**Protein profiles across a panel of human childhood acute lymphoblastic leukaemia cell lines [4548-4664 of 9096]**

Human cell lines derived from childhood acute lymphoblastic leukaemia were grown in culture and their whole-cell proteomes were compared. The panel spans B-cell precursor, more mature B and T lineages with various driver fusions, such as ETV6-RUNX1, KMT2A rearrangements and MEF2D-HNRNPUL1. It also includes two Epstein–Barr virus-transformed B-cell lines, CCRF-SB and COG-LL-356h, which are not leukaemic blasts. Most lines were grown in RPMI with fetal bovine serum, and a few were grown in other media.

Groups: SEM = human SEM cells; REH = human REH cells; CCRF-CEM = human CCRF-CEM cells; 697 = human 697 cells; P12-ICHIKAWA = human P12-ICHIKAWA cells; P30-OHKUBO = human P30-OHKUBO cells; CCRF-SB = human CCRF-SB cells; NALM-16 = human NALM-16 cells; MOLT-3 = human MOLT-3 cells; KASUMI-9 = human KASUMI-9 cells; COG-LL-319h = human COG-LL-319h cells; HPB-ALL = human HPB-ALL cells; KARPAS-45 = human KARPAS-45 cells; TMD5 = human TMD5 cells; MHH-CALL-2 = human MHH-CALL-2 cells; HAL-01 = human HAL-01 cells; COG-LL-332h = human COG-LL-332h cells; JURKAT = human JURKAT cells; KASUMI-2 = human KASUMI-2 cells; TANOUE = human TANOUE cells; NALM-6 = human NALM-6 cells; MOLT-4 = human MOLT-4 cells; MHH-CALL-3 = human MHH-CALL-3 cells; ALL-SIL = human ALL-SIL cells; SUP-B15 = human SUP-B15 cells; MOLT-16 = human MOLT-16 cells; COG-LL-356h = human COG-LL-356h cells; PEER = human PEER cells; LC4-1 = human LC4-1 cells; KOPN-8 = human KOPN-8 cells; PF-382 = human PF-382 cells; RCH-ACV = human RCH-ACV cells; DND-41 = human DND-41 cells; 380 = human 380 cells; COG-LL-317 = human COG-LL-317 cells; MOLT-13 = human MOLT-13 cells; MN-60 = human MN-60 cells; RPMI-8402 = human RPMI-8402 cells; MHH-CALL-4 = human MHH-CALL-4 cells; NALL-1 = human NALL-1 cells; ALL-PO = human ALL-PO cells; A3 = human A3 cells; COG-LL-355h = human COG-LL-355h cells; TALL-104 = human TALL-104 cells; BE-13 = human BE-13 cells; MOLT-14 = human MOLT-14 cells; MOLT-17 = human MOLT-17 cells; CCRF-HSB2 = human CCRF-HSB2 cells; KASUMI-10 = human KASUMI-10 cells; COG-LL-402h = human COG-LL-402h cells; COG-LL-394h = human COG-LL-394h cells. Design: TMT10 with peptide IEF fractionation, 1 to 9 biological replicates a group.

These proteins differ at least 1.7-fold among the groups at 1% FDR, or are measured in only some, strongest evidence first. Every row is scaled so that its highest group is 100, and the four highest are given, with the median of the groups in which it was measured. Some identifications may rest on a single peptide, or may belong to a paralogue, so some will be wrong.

Histidine protein methyltransferase 1 homolog (METTL18): KASUMI-2 (100), COG-LL-319h (96), MN-60 (93), MHH-CALL-3 (90), median of 51 (70); Tumor necrosis factor receptor superfamily member 13B (TNFRSF13B): CCRF-SB (100), COG-LL-356h (85), MN-60 (50), KOPN-8 (35), median of 43 (9); Protein phosphatase 1M (PPM1M): DND-41 (100), TALL-104 (96), MOLT-17 (84), MOLT-3 (82), median of 51 (38); Protein disulfide-isomerase A3 (PDIA3): TALL-104 (100), MHH-CALL-2 (85), KASUMI-10 (82), SUP-B15 (81), median of 51 (64); BCLAF1 and THRAP3 family member 3 (BCLAF3): KASUMI-10 (100), ALL-PO (100), CCRF-HSB2 (90), KASUMI-9 (89), median of 51 (69); Integrator complex assembly factor BRAT1 (BRAT1): A3 (100), PEER (90), TANOUE (84), JURKAT (78), median of 51 (52); tRNA (uracil-5-)-methyltransferase homolog A (TRMT2A): KARPAS-45 (100), ALL-PO (96), HPB-ALL (88), A3 (78), median of 51 (55); ATP-sensitive inward rectifier potassium channel 11 (KCNJ11): ALL-SIL (100), DND-41 (56), PEER (29), CCRF-HSB2 (25), median of 36 (10); Rab3 GTPase-activating protein non-catalytic subunit (RAB3GAP2): SUP-B15 (100), COG-LL-402h (94), KASUMI-2 (93), CCRF-SB (89), median of 51 (69); POU domain, class 3, transcription factor 3 (POU3F3): SUP-B15 (100), REH (21), JURKAT (21), P30-OHKUBO (18), median of 28 (8); Serine/threonine-protein kinase MRCK alpha (CDC42BPA): COG-LL-402h (100), CCRF-SB (85), CCRF-CEM (80), NALM-16 (80), median of 51 (27); Importin-5 (IPO5): MN-60 (100), HPB-ALL (91), REH (90), MOLT-14 (84), median of 51 (72); Mediator of RNA polymerase II transcription subunit 13 (MED13): MOLT-14 (100), P12-ICHIKAWA (94), RPMI-8402 (86), MOLT-13 (83), median of 51 (55); Guanine nucleotide-binding protein G(I)/G(S)/G(O) subunit gamma-10 (GNG10): COG-LL-402h (100), SEM (62), RPMI-8402 (54), ALL-PO (51), median of 50 (36); rRNA methyltransferase 3, mitochondrial (MRM3): MN-60 (100), A3 (80), KASUMI-10 (79), 697 (76), median of 51 (53); Mitochondrial thiamine pyrophosphate carrier (SLC25A19): MN-60 (100), ALL-PO (95), TANOUE (91), COG-LL-394h (89), median of 51 (60); PWWP domain-containing protein 2B (PWWP2B): ALL-PO (100), 380 (83), KASUMI-10 (76), TALL-104 (70), median of 51 (47); StAR-related lipid transfer protein 3 (STARD3): TALL-104 (100), MHH-CALL-4 (97), COG-LL-394h (95), TMD5 (94), median of 51 (48); Probable tRNA(His) guanylyltransferase (THG1L): MN-60 (100), TALL-104 (79), KOPN-8 (78), KARPAS-45 (77), median of 51 (57); Coiled-coil domain-containing protein 15 (CCDC15): MOLT-17 (100), PEER (99), MOLT-16 (94), A3 (92), median of 51 (64); Ectonucleoside triphosphate diphosphohydrolase 6 (ENTPD6): MOLT-4 (100), TANOUE (94), P12-ICHIKAWA (80), HPB-ALL (80), median of 51 (48); Suppressor of tumorigenicity 14 protein (ST14): MN-60 (100), TANOUE (69), COG-LL-332h (17), MOLT-4 (14), median of 27 (12); Amino acid transporter heavy chain SLC3A2 (SLC3A2): A3 (100), NALM-6 (80), KARPAS-45 (79), TANOUE (70), median of 47 (37).
Activator of 90 kDa heat shock protein ATPase homolog 1 (AHSA1): TANOUE (100), NALM-16 (78), JURKAT (70), A3 (67), median of 51 (54); Cytoglobin (CYGB): MHH-CALL-4 (100), SUP-B15 (76), COG-LL-394h (67), NALL-1 (63), median of 51 (10); Renal cancer differentiation gene 1 protein (C4orf46): JURKAT (100), REH (95), MOLT-4 (82), PF-382 (75), median of 51 (45); ATP-dependent translocase ABCB1 (ABCB1): HAL-01 (100), CCRF-CEM (51), MOLT-14 (29), CCRF-SB (22), median of 37 (10); Sister chromatid cohesion protein DCC1 (DSCC1): MOLT-3 (100), DND-41 (93), MOLT-4 (78), PF-382 (78), median of 51 (59); R3H and coiled-coil domain-containing protein 1 (R3HCC1): RCH-ACV (100), A3 (95), KARPAS-45 (92), JURKAT (85), median of 51 (59); Shugoshin 2 (SGO2): HPB-ALL (100), COG-LL-317 (92), MOLT-17 (91), MOLT-13 (87), median of 51 (60); Fumarate hydratase, mitochondrial (FH): 697 (100), MHH-CALL-3 (98), KASUMI-2 (91), COG-LL-319h (90), median of 51 (69); Proteasome subunit beta type-8 (PSMB8): TALL-104 (100), CCRF-SB (97), COG-LL-394h (95), COG-LL-356h (93), median of 51 (69); zinc finger SWIM-type containing 8 (ZSWIM8): TALL-104 (100), COG-LL-394h (94), CCRF-SB (92), COG-LL-402h (92), median of 51 (72); immediate early response 3 interacting protein 1 (IER3IP1): TALL-104 (100), MOLT-17 (67), KASUMI-10 (66), A3 (63), median of 51 (51); Tumor necrosis factor receptor superfamily member 4 (TNFRSF4): HPB-ALL (100), COG-LL-356h (24), CCRF-CEM (23), KARPAS-45 (23), median of 45 (9); Complement C3 (C3): COG-LL-355h (100), COG-LL-394h (86), TMD5 (59), MN-60 (52), median of 51 (23); Calmodulin-like protein 4 (CALML4): REH (100), COG-LL-355h (71), NALL-1 (60), NALM-16 (56), median of 40 (15); Anoctamin-6 (ANO6): TALL-104 (100), COG-LL-394h (84), HPB-ALL (77), CCRF-HSB2 (71), median of 51 (52); Eukaryotic initiation factor 4A-II (EIF4A2): MN-60 (100), COG-LL-355h (70), ALL-PO (67), NALL-1 (67), median of 51 (51); Armadillo repeat-containing protein 8 (ARMC8): PEER (100), MOLT-16 (75), TALL-104 (71), MOLT-13 (71), median of 51 (59); Coiled-coil domain-containing protein 141 (CCDC141): MN-60 (100), SUP-B15 (77), MHH-CALL-3 (69), KOPN-8 (57), median of 42 (18); Paraneoplastic antigen-like protein 8A (PNMA8A): JURKAT (100), MOLT-14 (58), PF-382 (54), KOPN-8 (33), median of 27 (11); serine/threonine kinase 32B (STK32B): NALL-1 (100), 380 (100), COG-LL-355h (89), HAL-01 (80), median of 32 (16); Protein pelota homolog (PELO): JURKAT (100), MOLT-3 (100), CCRF-CEM (94), DND-41 (90), median of 51 (68); Vimentin-type intermediate filament-associated coiled-coil protein (VMAC): KASUMI-10 (100), COG-LL-394h (97), DND-41 (85), MHH-CALL-4 (81), median of 51 (52); SPG7 matrix AAA peptidase subunit, paraplegin (SPG7): KASUMI-10 (100), TMD5 (96), LC4-1 (95), COG-LL-394h (93), median of 51 (66).
palladin, cytoskeletal associated protein (PALLD): HPB-ALL (100), TMD5 (8), KASUMI-9 (7), COG-LL-332h (7), median of 12 (6); Transmembrane protein 135 (TMEM135): CCRF-SB (100), COG-LL-356h (93), KASUMI-2 (91), 697 (83), median of 51 (60); D-2-hydroxyglutarate dehydrogenase, mitochondrial (D2HGDH): MN-60 (100), MHH-CALL-2 (92), COG-LL-356h (78), RCH-ACV (72), median of 51 (51); Peptidyl-prolyl cis-trans isomerase A (PPIA): TANOUE (100), HPB-ALL (100), PEER (98), COG-LL-394h (95), median of 51 (74); Uridine-cytidine kinase 1 (UCK1): COG-LL-394h (100), JURKAT (99), MOLT-4 (95), COG-LL-332h (93), median of 51 (57); Cyclic AMP-dependent transcription factor ATF-3 (ATF3): RPMI-8402 (100), COG-LL-332h (55), CCRF-HSB2 (41), COG-LL-356h (39), median of 49 (21); Alpha-1,3/1,6-mannosyltransferase ALG2 (ALG2): TALL-104 (100), KASUMI-10 (85), COG-LL-355h (82), CCRF-SB (81), median of 51 (54); Disintegrin and metalloproteinase domain-containing protein 22 (ADAM22): PEER (100), MOLT-3 (93), PF-382 (89), CCRF-CEM (84), median of 51 (57); thioredoxin reductase 3 (TXNRD3): PEER (100), COG-LL-394h (95), NALM-16 (94), A3 (89), median of 51 (47); Phosphoglycerate mutase 2 (PGAM2): KASUMI-9 (100), COG-LL-355h (20), HPB-ALL (19), TALL-104 (17), median of 14 (13); Tsukushi (TSKU): KARPAS-45 (100), 697 (61), NALM-6 (60), ALL-PO (53), median of 43 (29); Microtubule-associated protein 10 (MAP10): CCRF-CEM (100), SEM (83), HPB-ALL (76), REH (74), median of 47 (47); Maturin (MTURN): COG-LL-402h (100), COG-LL-317 (86), CCRF-SB (82), MHH-CALL-3 (53), median of 48 (20); Max-like protein X (MLX): COG-LL-355h (100), NALM-6 (91), KOPN-8 (80), COG-LL-317 (76), median of 51 (52); CCA tRNA nucleotidyltransferase 1, mitochondrial (TRNT1): MN-60 (100), COG-LL-402h (88), KASUMI-2 (86), KASUMI-9 (86), median of 51 (73); pseudouridine synthase 1 (PUS1): ALL-PO (100), 697 (96), KASUMI-10 (88), KASUMI-2 (87), median of 51 (67); Synapsin-1 (SYN1): A3 (100), JURKAT (93), ALL-SIL (40), MOLT-16 (37), median of 24 (16); RNA cytidine acetyltransferase (NAT10): MN-60 (100), 697 (96), MHH-CALL-2 (96), P30-OHKUBO (91), median of 51 (80); BTB/POZ domain-containing protein KCTD5 (KCTD5): TALL-104 (100), KASUMI-10 (90), JURKAT (82), NALM-6 (81), median of 51 (49); Cell cycle and apoptosis regulator protein 2 (CCAR2): P12-ICHIKAWA (100), ALL-SIL (95), RCH-ACV (94), RPMI-8402 (88), median of 51 (72); Bifunctional purine biosynthesis protein ATIC (ATIC): MN-60 (100), TANOUE (100), 697 (91), CCRF-SB (88), median of 51 (71); chromosome 2 open reading frame 88 (C2orf88): COG-LL-356h (100), CCRF-SB (69), TANOUE (10), LC4-1 (10), median of 23 (4); Ubiquilin-4 (UBQLN4): RPMI-8402 (100), MN-60 (98), MOLT-14 (95), REH (85), median of 51 (73).
Tubby-related protein 3 (TULP3): JURKAT (100), ALL-PO (76), MOLT-3 (76), A3 (75), median of 51 (54); POTE ankyrin domain family member F (POTEF): TALL-104 (100), COG-LL-356h (72), CCRF-SB (64), CCRF-HSB2 (55), median of 51 (41); RNA-binding protein FXR1 (FXR1): PEER (100), 697 (90), RPMI-8402 (87), HPB-ALL (85), median of 51 (66); P2X purinoceptor 7 (P2RX7): COG-LL-355h (100), NALL-1 (63), MHH-CALL-2 (63), ALL-SIL (63), median of 51 (32); selenoprotein O (SELENOO): KASUMI-10 (100), COG-LL-317 (51), MN-60 (49), 380 (47), median of 51 (31); Arginine and glutamate-rich protein 1 (ARGLU1): COG-LL-394h (100), COG-LL-402h (88), HPB-ALL (87), REH (80), median of 51 (67); Transcriptional enhancer factor TEF-1 (TEAD1): COG-LL-317 (100), KASUMI-9 (76), A3 (21), TANOUE (15), median of 19 (8); Vang-like protein 2 (VANGL2): RCH-ACV (100), COG-LL-332h (89), KASUMI-2 (86), HAL-01 (78), median of 51 (33); ATP-dependent DNA helicase Q5 (RECQL5): MOLT-14 (100), MOLT-13 (89), A3 (75), MOLT-16 (74), median of 51 (54); COMM domain-containing protein 6 (COMMD6): COG-LL-356h (100), CCRF-SB (96), A3 (90), BE-13 (84), median of 51 (63); Intraflagellar transport protein 20 homolog (IFT20): MOLT-14 (100), MHH-CALL-2 (99), MHH-CALL-4 (98), 380 (98), median of 51 (72); E3 ubiquitin-protein ligase RNF114 (RNF114): HPB-ALL (100), DND-41 (98), MOLT-4 (97), PF-382 (91), median of 51 (71); Inner nuclear membrane protein Man1 (LEMD3): SUP-B15 (100), MHH-CALL-4 (95), COG-LL-355h (84), KASUMI-9 (83), median of 51 (61); CDC42 small effector protein 2 (CDC42SE2): COG-LL-356h (100), CCRF-HSB2 (99), COG-LL-317 (95), TALL-104 (92), median of 51 (48); Metallophosphoesterase MPPED2 (MPPED2): COG-LL-402h (100), MHH-CALL-3 (94), NALM-6 (87), P30-OHKUBO (59), median of 44 (10); stromal cell derived factor 4 (SDF4): TANOUE (100), A3 (90), KARPAS-45 (79), ALL-PO (73), median of 51 (52); calcium/calmodulin dependent protein kinase IG (CAMK1G): NALL-1 (100), KARPAS-45 (89), COG-LL-317 (89), TMD5 (88), median of 51 (50); Cyclin-dependent kinase inhibitor 1B (CDKN1B): COG-LL-394h (100), MN-60 (74), SEM (74), KASUMI-10 (65), median of 51 (31); Zinc finger protein 155 (ZNF155): COG-LL-332h (100), KASUMI-10 (99), HPB-ALL (96), BE-13 (92), median of 35 (56); Rab3 GTPase-activating protein catalytic subunit (RAB3GAP1): SUP-B15 (100), KASUMI-2 (93), COG-LL-319h (90), COG-LL-402h (86), median of 51 (65); Myocardin-related transcription factor B (MRTFB): PF-382 (100), BE-13 (95), HAL-01 (93), 697 (93), median of 51 (67); Polyamine-transporting ATPase 13A2 (ATP13A2): NALM-6 (100), KASUMI-10 (90), SUP-B15 (81), NALM-16 (80), median of 51 (52); Small COPII coat GTPase SAR1A (SAR1A): PEER (100), TALL-104 (91), MOLT-17 (79), CCRF-HSB2 (79), median of 51 (64).
Histone H1.10 (H1-10): COG-LL-355h (100), COG-LL-319h (88), COG-LL-402h (82), KASUMI-9 (78), median of 51 (53); F-box only protein 22 (FBXO22): A3 (100), COG-LL-356h (88), KARPAS-45 (86), REH (85), median of 51 (66); Ribose-5-phosphate isomerase (RPIA): HPB-ALL (100), COG-LL-317 (94), MOLT-3 (72), JURKAT (68), median of 51 (53); CD276 molecule (CD276): RCH-ACV (100), 697 (89), CCRF-SB (58), COG-LL-317 (23), median of 38 (10); Citron Rho-interacting kinase (CIT): RPMI-8402 (100), PF-382 (93), MOLT-17 (92), COG-LL-332h (87), median of 51 (66); integrator complex subunit 6 like (INTS6L): KASUMI-10 (100), HPB-ALL (96), CCRF-SB (95), P12-ICHIKAWA (95), median of 51 (70); Hydroxysteroid dehydrogenase-like protein 2 (HSDL2): TALL-104 (100), ALL-SIL (90), KASUMI-10 (78), KARPAS-45 (71), median of 51 (51); FAST kinase domain-containing protein 1, mitochondrial (FASTKD1): TANOUE (100), COG-LL-356h (89), MN-60 (80), CCRF-SB (74), median of 51 (57); Mineralization regulator ANKH (ANKH): COG-LL-317 (100), 697 (68), KASUMI-2 (61), MOLT-17 (61), median of 51 (40); Golgi integral membrane protein 4 (GOLIM4): MN-60 (100), SEM (85), ALL-PO (80), HAL-01 (57), median of 45 (28); 3-phosphoinositide dependent protein kinase 1 (PDPK1): TALL-104 (100), COG-LL-394h (98), CCRF-SB (91), COG-LL-332h (90), median of 51 (70); Ubiquitin-like protein 3 (UBL3): ALL-PO (100), COG-LL-355h (89), MHH-CALL-4 (85), CCRF-SB (82), median of 51 (52); Mannose-1-phosphate guanylyltransferase catalytic subunit beta (GMPPB): TALL-104 (100), COG-LL-356h (83), CCRF-SB (78), CCRF-CEM (72), median of 51 (56); fibrosin (FBRS): HPB-ALL (100), P12-ICHIKAWA (72), PF-382 (69), KARPAS-45 (69), median of 51 (51); Histone-lysine N-methyltransferase KMT5C (KMT5C): 697 (100), LC4-1 (99), MHH-CALL-2 (99), MOLT-14 (99), median of 51 (79); Programmed cell death 1 ligand 1 (CD274): COG-LL-356h (100), CCRF-SB (91), MOLT-3 (17), NALM-16 (15), median of 39 (10); folate receptor beta (FOLR2): COG-LL-355h (100), MHH-CALL-4 (77), KASUMI-10 (48), COG-LL-394h (28), median of 30 (5); CD36 molecule (CD36): KASUMI-10 (100), RCH-ACV (37), ALL-SIL (14), MOLT-14 (13), median of 17 (10); Serine/threonine-protein kinase PAK 2 (PAK2): CCRF-HSB2 (100), COG-LL-332h (98), COG-LL-317 (91), PEER (90), median of 51 (74); LIM/homeobox protein Lhx4 (LHX4): COG-LL-402h (100), CCRF-CEM (31), 697 (21), P30-OHKUBO (19), median of 18 (6); Endoplasmin (HSP90B1): TANOUE (100), CCRF-SB (94), ALL-PO (84), SUP-B15 (80), median of 51 (57); Peroxiredoxin-4 (PRDX4): TANOUE (100), ALL-PO (68), KASUMI-10 (60), 697 (58), median of 51 (45); N-acetylglucosamine-1-phosphotransferase subunit gamma (GNPTG): BE-13 (100), PEER (92), NALM-16 (76), MOLT-13 (62), median of 51 (47).
Protein strawberry notch homolog 2 (SBNO2): ALL-PO (100), NALL-1 (83), MHH-CALL-4 (71), KASUMI-10 (68), median of 51 (58); Solute carrier family 45 member 4 (SLC45A4): COG-LL-332h (100), KARPAS-45 (86), TALL-104 (80), A3 (77), median of 38 (43).